Mouse colon metabolites across radiation doses with or without iron loading (positive-mode LC-MS)

Mice received intravenous iron dextran, to model transfusional iron overload, or saline. They were then given total-body gamma irradiation from caesium-137 at 7 to 11 Gy, split into two fractions, or left unirradiated. Colon tissue was collected four days after irradiation and extracted for polar metabolites. Doses in this range damage the bone marrow and intestinal epithelium, and they can also alter the gut microbiota.

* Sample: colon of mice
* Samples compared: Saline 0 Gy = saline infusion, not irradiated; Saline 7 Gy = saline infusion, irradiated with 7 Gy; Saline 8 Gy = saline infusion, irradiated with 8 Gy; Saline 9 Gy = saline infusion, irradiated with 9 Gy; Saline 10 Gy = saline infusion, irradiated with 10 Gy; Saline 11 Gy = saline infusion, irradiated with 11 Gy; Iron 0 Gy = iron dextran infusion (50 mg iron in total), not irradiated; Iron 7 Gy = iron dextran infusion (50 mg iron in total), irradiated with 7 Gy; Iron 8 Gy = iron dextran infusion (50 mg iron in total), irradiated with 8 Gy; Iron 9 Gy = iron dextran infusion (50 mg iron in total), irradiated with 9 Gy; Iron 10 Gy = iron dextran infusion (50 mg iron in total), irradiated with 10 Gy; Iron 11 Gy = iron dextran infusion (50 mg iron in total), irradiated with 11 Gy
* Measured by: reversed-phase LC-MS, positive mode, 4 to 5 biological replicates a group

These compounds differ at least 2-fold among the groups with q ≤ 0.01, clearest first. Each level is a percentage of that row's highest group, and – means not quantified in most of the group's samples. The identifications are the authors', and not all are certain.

compound,Saline 0 Gy,Saline 7 Gy,Saline 8 Gy,Saline 9 Gy,Saline 10 Gy,Saline 11 Gy,Iron 0 Gy,Iron 7 Gy,Iron 8 Gy,Iron 9 Gy,Iron 10 Gy,Iron 11 Gy
Indoxyl,3,26,5,45,100,29,7,3,5,12,35,6
CAR 10:0,100,43,36,29,25,4,55,53,33,20,30,13
CAR 3:0,15,19,12,34,34,32,6,7,9,35,100,24
Kynurenic acid,16,42,16,58,100,43,11,11,14,14,22,16
Kynurenine,9,29,40,38,37,100,9,18,29,22,19,22
CAR 16:0;OH,100,33,53,22,13,27,69,71,52,63,30,49
CAR 4:0,20,41,35,38,89,100,13,29,27,32,70,24
CAR 10:0;OH,100,30,47,32,18,34,54,60,57,59,29,42
CAR 14:0;OH,100,29,49,18,16,28,67,56,60,45,30,34
CAR 12:0;OH,100,38,52,34,19,28,65,65,50,45,35,54
CAR 5:0,27,53,33,66,92,89,23,36,47,67,100,54
Putrescine,22,65,100,89,84,91,42,96,98,65,87,87
Inosine,16,21,56,58,22,100,75,28,29,38,34,97
Guanosine,27,26,39,52,37,96,40,28,29,33,36,100
S-Adenosylmethionine,65,57,77,49,34,32,97,97,100,47,36,91
CAR 18:2,100,38,37,21,20,24,32,80,51,30,39,18
Glycerophosphoethanolamine,100,44,49,28,47,34,75,44,46,31,38,39
CAR 8:0,100,56,44,32,29,23,49,76,38,25,35,22
Dimethylglycine,100,47,46,38,45,43,86,69,55,58,59,37
Hypotaurine,23,68,59,88,73,100,30,50,49,78,77,59
CAR 8:0;OH,100,43,72,30,28,43,59,65,65,55,44,54
CAR 16:0,100,62,68,50,43,35,70,75,73,72,55,45
Carnosine,65,54,50,45,44,43,100,69,94,61,61,51

Medium- and long-chain acylcarnitines, including CAR 8:0, CAR 10:0, CAR 16:0, CAR 18:2 and several hydroxylated species, are highest in unirradiated saline-treated colon and generally lower after irradiation. Putrescine is lowest in that same group and higher across the irradiated groups, which fits irradiation raising polyamines. Indoxyl, a product of bacterial tryptophan metabolism, peaks along with kynurenic acid at 10 Gy in saline mice, so luminal or microbial material may contribute to the tissue signal.